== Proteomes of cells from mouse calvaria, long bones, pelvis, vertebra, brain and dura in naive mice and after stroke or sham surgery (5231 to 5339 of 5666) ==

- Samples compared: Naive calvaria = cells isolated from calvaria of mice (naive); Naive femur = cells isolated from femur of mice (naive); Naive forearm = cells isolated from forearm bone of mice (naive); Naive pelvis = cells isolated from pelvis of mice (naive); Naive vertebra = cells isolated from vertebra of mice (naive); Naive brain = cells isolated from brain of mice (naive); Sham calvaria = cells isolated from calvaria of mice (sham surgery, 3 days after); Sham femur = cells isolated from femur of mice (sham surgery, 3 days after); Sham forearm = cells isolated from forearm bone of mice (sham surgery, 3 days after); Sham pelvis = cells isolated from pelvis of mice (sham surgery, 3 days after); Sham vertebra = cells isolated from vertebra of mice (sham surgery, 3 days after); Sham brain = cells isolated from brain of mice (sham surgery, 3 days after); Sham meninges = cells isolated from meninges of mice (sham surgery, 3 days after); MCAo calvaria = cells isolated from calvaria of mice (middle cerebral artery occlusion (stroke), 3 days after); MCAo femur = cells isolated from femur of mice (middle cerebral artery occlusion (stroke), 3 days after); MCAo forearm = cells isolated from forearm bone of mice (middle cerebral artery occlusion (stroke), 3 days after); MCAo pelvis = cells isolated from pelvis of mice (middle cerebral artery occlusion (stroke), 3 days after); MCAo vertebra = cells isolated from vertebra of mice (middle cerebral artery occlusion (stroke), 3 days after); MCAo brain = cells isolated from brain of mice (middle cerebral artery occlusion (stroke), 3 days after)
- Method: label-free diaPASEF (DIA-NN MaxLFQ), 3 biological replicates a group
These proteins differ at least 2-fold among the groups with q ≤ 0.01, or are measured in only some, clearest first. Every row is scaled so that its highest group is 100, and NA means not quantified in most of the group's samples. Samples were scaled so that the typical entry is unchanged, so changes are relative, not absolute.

gene	protein	Naive calvaria	Naive femur	Naive forearm	Naive pelvis	Naive vertebra	Naive brain	Sham calvaria	Sham femur	Sham forearm	Sham pelvis	Sham vertebra	Sham brain	Sham meninges	MCAo calvaria	MCAo femur	MCAo forearm	MCAo pelvis	MCAo vertebra	MCAo brain
Astn1	Astrotactin-1	NA	NA	NA	NA	NA	64	NA	NA	NA	NA	NA	100	NA	NA	NA	NA	NA	NA	71
Stxbp2	Syntaxin-binding protein 2	71	78	76	78	69	NA	96	72	79	73	83	NA	NA	90	81	100	89	81	NA
Cachd1	VWFA and cache domain-containing protein 1	NA	83	65	74	46	NA	NA	100	56	61	NA	53	NA	NA	NA	43	38	35	NA
Ccdc51	Mitochondrial potassium channel	NA	100	96	88	98	70	NA	61	49	54	66	59	NA	NA	71	82	60	91	97
Phc2	Polyhomeotic-like protein 2	NA	86	87	82	77	NA	NA	88	100	86	53	58	NA	NA	NA	44	53	NA	52
Naa40	N-alpha-acetyltransferase 40	NA	81	85	57	50	NA	NA	100	62	68	59	NA	NA	NA	87	80	45	52	NA
Tgtp2/Tgtp1	T-cell-specific guanine nucleotide triphosphate-binding protein 2	NA	100	77	75	88	NA	NA	53	72	66	63	NA	40	NA	NA	78	79	71	NA
Diras2	GTP-binding protein Di-Ras2	NA	NA	NA	NA	NA	100	NA	NA	NA	NA	NA	95	NA	NA	NA	NA	NA	NA	72
Tes	Testin	NA	57	54	56	40	NA	100	71	84	65	68	NA	NA	70	53	70	68	49	NA
Lrrtm1	Leucine-rich repeat transmembrane neuronal protein 1	NA	NA	NA	NA	NA	100	NA	NA	NA	NA	NA	48	NA	NA	NA	NA	NA	NA	59
Tmeff1	Tomoregulin-1	NA	NA	NA	NA	NA	45	NA	NA	NA	NA	NA	100	NA	NA	NA	NA	NA	NA	67
Arid3a	AT-rich interactive domain-containing protein 3A	56	82	72	77	57	NA	77	99	100	96	71	NA	NA	59	58	72	65	60	NA
Ankrd63	Ankyrin repeat domain-containing protein 63	NA	NA	NA	NA	NA	100	NA	NA	NA	NA	NA	44	NA	NA	NA	NA	NA	NA	57
Fxyd5	FXYD domain-containing ion transport regulator 5	45	51	48	65	52	NA	NA	47	94	55	89	NA	74	60	54	100	53	47	NA
Ehbp1	EH domain-binding protein 1	NA	100	87	32	NA	47	NA	NA	NA	NA	NA	46	NA	NA	NA	NA	NA	NA	54
Bckdhb	2-oxoisovalerate dehydrogenase subunit beta, mitochondrial	NA	NA	NA	NA	97	71	NA	NA	NA	48	100	81	NA	NA	NA	NA	NA	95	59
Acp4	Testicular acid phosphatase	NA	80	60	64	52	NA	NA	65	45	47	41	NA	NA	100	47	96	71	NA	NA
Ankfy1	Rabankyrin-5	98	74	80	86	88	83	76	74	78	78	60	50	72	66	100	71	83	72	48
Ythdf3	YTH domain-containing family protein 3	NA	79	55	65	48	NA	NA	64	59	51	42	NA	NA	NA	100	55	57	52	NA
Parp2	Poly [ADP-ribose] polymerase 2	NA	100	66	69	95	NA	NA	46	70	43	49	NA	NA	NA	87	54	76	57	NA
Itga8	Integrin alpha-8	NA	NA	NA	46	NA	NA	NA	35	39	55	61	NA	NA	NA	100	19	NA	NA	95
Necab1	N-terminal EF-hand calcium-binding protein 1	NA	NA	NA	NA	NA	49	NA	NA	NA	NA	48	45	NA	NA	NA	NA	NA	NA	100
Camk2n1/Camk2n2	Calcium/calmodulin-dependent protein kinase II inhibitor 1	NA	NA	NA	NA	NA	40	NA	NA	NA	NA	NA	100	NA	NA	NA	NA	NA	NA	66
Maged2	MAGE family member D2	NA	NA	NA	NA	NA	100	NA	NA	NA	NA	33	57	NA	NA	34	NA	NA	NA	59
Armc6	Armadillo repeat-containing protein 6	NA	55	59	56	70	100	NA	42	60	NA	57	93	NA	NA	54	51	45	NA	96
Utp25	U3 small nucleolar RNA-associated protein 25 homolog	NA	31	19	29	NA	NA	NA	48	44	35	46	NA	NA	NA	100	NA	38	NA	NA
Nadk2	NAD kinase 2, mitochondrial	77	66	59	58	80	100	77	55	54	44	61	64	71	NA	85	71	67	82	88
Rps6kb2	Ribosomal protein S6 kinase beta-2	66	78	72	80	100	NA	NA	78	73	81	73	NA	NA	NA	NA	49	65	67	NA
Ripk3	Receptor-interacting serine/threonine-protein kinase 3	48	68	68	69	53	NA	55	77	100	83	68	NA	NA	67	56	84	83	59	NA
Nalcn	Sodium leak channel NALCN	NA	67	NA	62	NA	NA	NA	100	49	64	42	NA	NA	NA	NA	NA	NA	NA	NA
Acp6	Lysophosphatidic acid phosphatase type 6	72	61	63	64	91	77	47	57	56	62	64	77	71	47	100	68	71	86	74
Prrc2a	Protein PRRC2A	NA	56	51	54	44	NA	NA	69	64	50	65	84	NA	NA	100	79	51	45	72
Pask	PAS domain-containing serine/threonine-protein kinase	56	48	46	43	41	NA	NA	41	30	31	26	NA	NA	NA	100	38	40	24	NA
Trim2	Tripartite motif-containing protein 2	NA	46	NA	NA	46	100	NA	NA	NA	NA	NA	88	NA	NA	NA	NA	NA	NA	90
Aff1	AF4/FMR2 family member 1	NA	74	54	87	73	NA	NA	83	88	100	49	NA	NA	NA	NA	49	75	NA	NA
Xrn2	5'-3' exoribonuclease 2	67	82	92	90	75	NA	59	86	73	84	73	NA	NA	69	67	100	98	65	NA
Mideas	Mitotic deacetylase-associated SANT domain protein	NA	66	74	66	50	NA	100	65	93	83	70	NA	NA	NA	62	71	46	43	NA
Men1	Menin	NA	NA	NA	71	44	NA	NA	NA	NA	NA	47	NA	NA	NA	89	100	96	NA	NA
Wasf1	Actin-binding protein WASF1	NA	NA	NA	NA	NA	70	NA	NA	NA	NA	NA	92	NA	NA	NA	NA	NA	NA	100
Vps11	Vacuolar protein sorting-associated protein 11 homolog	NA	51	55	43	42	74	NA	65	54	48	54	100	NA	68	54	56	53	57	64
Scaf1	Splicing factor, arginine/serine-rich 19	NA	100	83	69	83	NA	NA	51	81	57	46	NA	74	NA	NA	NA	60	NA	NA
Slc1a4	Neutral amino acid transporter A	NA	NA	NA	NA	NA	67	NA	NA	NA	NA	NA	100	NA	NA	NA	NA	NA	NA	75
Plod1	Procollagen-lysine,2-oxoglutarate 5-dioxygenase 1	64	NA	37	NA	45	100	NA	30	24	31	25	NA	73	NA	35	24	28	34	NA
Ufd1	Ubiquitin recognition factor in ER-associated degradation protein 1	68	71	71	71	72	76	59	69	61	65	55	61	50	58	100	65	82	70	63
Rb1cc1	RB1-inducible coiled-coil protein 1	NA	58	44	49	39	75	NA	59	64	71	58	100	NA	NA	39	38	40	34	86
Gemin2	Gem-associated protein 2	NA	100	68	90	80	NA	NA	49	73	NA	NA	NA	NA	NA	NA	91	NA	NA	NA
Mlkl	Mixed lineage kinase domain-like protein	96	55	66	52	74	NA	NA	100	85	87	69	NA	NA	47	80	90	98	84	NA
Brpf1	Peregrin	67	65	80	82	63	NA	NA	50	NA	NA	44	NA	NA	NA	NA	61	73	100	NA
Czib	CXXC motif containing zinc binding protein	58	82	78	77	68	63	83	84	79	81	65	63	46	66	43	76	73	53	100
Jph1	Junctophilin-1	NA	NA	NA	NA	75	43	NA	NA	NA	NA	68	100	NA	NA	NA	NA	NA	90	74
Plaa	Phospholipase A-2-activating protein	59	65	67	64	61	81	100	72	61	60	63	86	NA	86	57	77	73	63	64
Smim43	Small integral membrane protein 43	NA	NA	NA	NA	NA	NA	NA	NA	NA	NA	NA	100	NA	NA	NA	NA	NA	NA	43
Afg1l	AFG1-like ATPase	NA	31	NA	NA	23	26	NA	NA	NA	15	19	19	NA	NA	NA	NA	100	27	16
Pbk	Lymphokine-activated killer T-cell-originated protein kinase	NA	65	50	41	NA	NA	100	34	46	36	44	NA	NA	NA	38	39	44	39	NA
Pcp4l1	Purkinje cell protein 4-like protein 1	NA	NA	NA	NA	NA	37	NA	NA	NA	NA	NA	35	NA	NA	NA	NA	NA	NA	100
Trpm7	Transient receptor potential cation channel subfamily M member 7	NA	100	69	71	63	NA	NA	79	60	85	58	NA	NA	NA	NA	63	46	NA	NA
Prep	Prolyl endopeptidase	93	86	92	83	70	84	100	79	91	76	84	82	47	91	46	79	77	69	57
Wdr12	Ribosome biogenesis protein WDR12	80	67	61	59	50	NA	100	46	49	46	48	NA	NA	95	69	62	66	61	NA
Stag1	Cohesin subunit SA-1	61	61	59	58	51	NA	100	51	57	60	51	55	55	49	34	51	59	62	NA
Tbcd	Tubulin-specific chaperone D	100	69	66	69	62	63	89	59	54	52	55	55	NA	81	67	78	89	58	49
Nrros	Transforming growth factor beta activator LRRC33	NA	54	46	NA	45	NA	NA	49	78	100	99	NA	NA	NA	NA	57	68	NA	NA
Scn9a	Sodium channel protein type 9 subunit alpha	NA	NA	NA	NA	NA	60	NA	NA	NA	NA	NA	44	NA	NA	NA	NA	NA	NA	100
Pyhin1	Pyrin and HIN domain-containing protein 1	69	87	88	89	66	NA	56	75	68	72	51	NA	NA	100	50	81	79	74	NA
Igbp1	Immunoglobulin-binding protein 1	58	89	73	68	60	42	62	80	74	66	58	61	100	80	64	76	75	50	84
Pcdha7/Pcdha10	Protocadherin alpha-7	NA	NA	NA	NA	NA	46	NA	NA	NA	NA	NA	100	NA	NA	NA	NA	NA	NA	93
Dscam	Cell adhesion molecule DSCAM	NA	NA	63	NA	100	94	NA	86	NA	NA	67	NA	NA	NA	NA	NA	NA	NA	NA
Rrm2	Ribonucleoside-diphosphate reductase subunit M2	100	64	72	74	54	NA	79	73	67	50	50	NA	NA	61	60	56	65	55	NA
Mrpl4	Large ribosomal subunit protein uL4m	82	61	65	54	90	100	NA	49	66	51	81	69	NA	NA	97	66	92	94	57
Tbc1d14	TBC1 domain family member 14	NA	100	97	NA	NA	NA	NA	44	58	NA	NA	NA	NA	NA	NA	NA	NA	NA	NA
Map3k5	Mitogen-activated protein kinase kinase kinase 5	71	71	62	65	79	100	NA	65	53	58	63	75	NA	49	82	74	67	79	81
Wwp1	NEDD4-like E3 ubiquitin-protein ligase WWP1	NA	60	47	73	57	56	NA	67	100	60	93	69	NA	NA	NA	50	NA	64	66
Irak2	Interleukin-1 receptor-associated kinase-like 2	64	NA	NA	NA	NA	NA	40	NA	NA	NA	NA	NA	NA	100	NA	NA	NA	NA	NA
Stn1	CST complex subunit STN1	100	59	70	73	62	NA	NA	44	57	46	47	NA	NA	NA	52	48	46	56	NA
Srcin1	SRC kinase signaling inhibitor 1	NA	NA	NA	NA	NA	70	NA	NA	NA	NA	NA	88	NA	NA	NA	NA	NA	NA	100
Pdcl	Phosducin-like protein	82	92	92	96	92	90	NA	81	85	80	69	45	NA	NA	100	67	62	62	83
Rhag	Ammonium transporter Rh type A	100	100	66	97	79	NA	59	64	68	66	51	NA	NA	65	63	38	55	46	NA
Pakap	PALM2-AKAP2 fusion protein	NA	NA	NA	NA	NA	39	NA	67	100	99	NA	66	NA	NA	NA	NA	NA	NA	77
Mrps7	Small ribosomal subunit protein uS7m	NA	63	61	73	88	87	NA	45	59	83	89	100	NA	NA	62	72	49	69	67
Elac2	Zinc phosphodiesterase ELAC protein 2	100	91	73	65	75	NA	NA	65	57	67	67	NA	NA	NA	62	45	70	58	NA
Prdx1	Peroxiredoxin-1	53	59	64	60	54	65	44	74	59	55	52	73	46	65	50	77	78	63	100
Txnrd1	Thioredoxin reductase 1, cytoplasmic	72	50	58	60	58	66	69	68	63	50	68	74	NA	100	55	74	71	65	68
Sh3gl3	Endophilin-A3	NA	NA	NA	NA	NA	62	NA	NA	NA	NA	NA	78	NA	NA	NA	NA	NA	NA	100
Cdk6	Cyclin-dependent kinase 6	76	60	68	58	52	NA	63	54	61	57	50	NA	NA	100	51	69	68	62	NA
Riok3	Serine/threonine-protein kinase RIO3	NA	93	100	86	77	NA	NA	78	75	67	47	NA	NA	NA	79	67	68	62	NA
Cd74	H-2 class II histocompatibility antigen gamma chain	80	100	93	90	74	NA	71	72	69	80	60	NA	48	74	75	76	95	85	NA
Med15	Mediator of RNA polymerase II transcription subunit 15	NA	78	79	93	53	NA	NA	87	88	100	49	NA	NA	NA	77	56	50	NA	NA
Thnsl1	Threonine synthase-like 1	NA	NA	NA	NA	42	100	NA	NA	NA	NA	45	65	77	NA	NA	NA	NA	NA	85
Shank1	SH3 and multiple ankyrin repeat domains protein 1	NA	NA	NA	NA	NA	66	NA	NA	NA	NA	NA	80	NA	NA	NA	NA	NA	NA	100
Kdm2a	Lysine-specific demethylase 2A	100	72	52	53	48	NA	NA	70	52	67	48	NA	NA	NA	67	54	54	60	NA
Tpbg	Trophoblast glycoprotein	NA	NA	NA	NA	NA	65	NA	NA	NA	NA	NA	69	41	NA	NA	NA	NA	NA	100
Hat1	Histone acetyltransferase type B catalytic subunit	100	70	71	72	64	NA	75	63	53	73	44	NA	NA	78	61	58	64	62	NA
Golga7	Golgin subfamily A member 7	NA	56	60	67	70	72	NA	84	53	50	58	71	NA	NA	NA	52	56	49	100
Arhgap11a	Rho GTPase-activating protein 11A	NA	87	78	67	54	NA	NA	96	58	69	54	NA	NA	NA	100	54	49	NA	NA
Cd22	B-cell receptor CD22	NA	65	65	69	49	NA	100	48	51	55	58	NA	NA	93	79	62	67	59	NA
Grm2	Metabotropic glutamate receptor 2	NA	NA	NA	NA	NA	100	NA	NA	NA	NA	NA	70	NA	NA	NA	NA	NA	NA	61
Gmip	GEM-interacting protein	67	67	77	69	67	NA	79	100	84	82	67	NA	NA	63	65	76	76	68	NA
Tm9sf1	Transmembrane 9 superfamily member 1	100	NA	70	NA	74	NA	NA	57	52	46	80	NA	NA	NA	NA	NA	46	NA	NA
Fyb1	FYN-binding protein 1	43	66	55	55	50	NA	59	66	100	79	79	NA	NA	41	75	62	49	52	NA
Fam76a	Protein FAM76A	NA	85	65	74	49	NA	NA	100	65	47	66	NA	NA	NA	NA	84	75	NA	NA
Ptpre	Receptor-type tyrosine-protein phosphatase epsilon	100	74	87	86	79	73	56	82	83	89	80	67	NA	99	89	73	85	87	49
Dph2	2-(3-amino-3-carboxypropyl)histidine synthase subunit 2	NA	NA	66	58	NA	59	NA	57	50	57	44	NA	NA	NA	100	61	71	NA	94
Alox12	Polyunsaturated fatty acid lipoxygenase ALOX12	NA	49	65	NA	43	NA	NA	57	69	63	41	NA	NA	40	42	39	NA	54	100
Kcnab1	Voltage-gated potassium channel subunit beta-1	NA	NA	NA	NA	NA	60	NA	NA	NA	NA	NA	100	NA	NA	NA	NA	NA	NA	44
Baz1a	Bromodomain adjacent to zinc finger domain protein 1A	54	71	77	75	64	NA	73	92	93	98	74	NA	NA	52	100	87	91	75	NA
Tbc1d5	TBC1 domain family member 5	41	33	49	68	66	34	NA	47	69	58	44	35	NA	NA	100	61	53	NA	39
Dcun1d2	DCN1-like protein 2	NA	NA	NA	NA	NA	99	NA	NA	NA	NA	44	69	NA	NA	NA	56	NA	45	100
Abi3	ABI gene family member 3	79	75	81	52	59	69	NA	54	48	59	69	85	NA	100	86	54	67	57	60
Pum3	Pumilio homolog 3	52	30	33	35	37	NA	NA	46	40	38	44	NA	NA	NA	100	40	33	38	NA
Mcm5	DNA replication licensing factor MCM5	79	68	78	73	57	NA	78	100	91	71	68	NA	NA	77	77	88	86	72	NA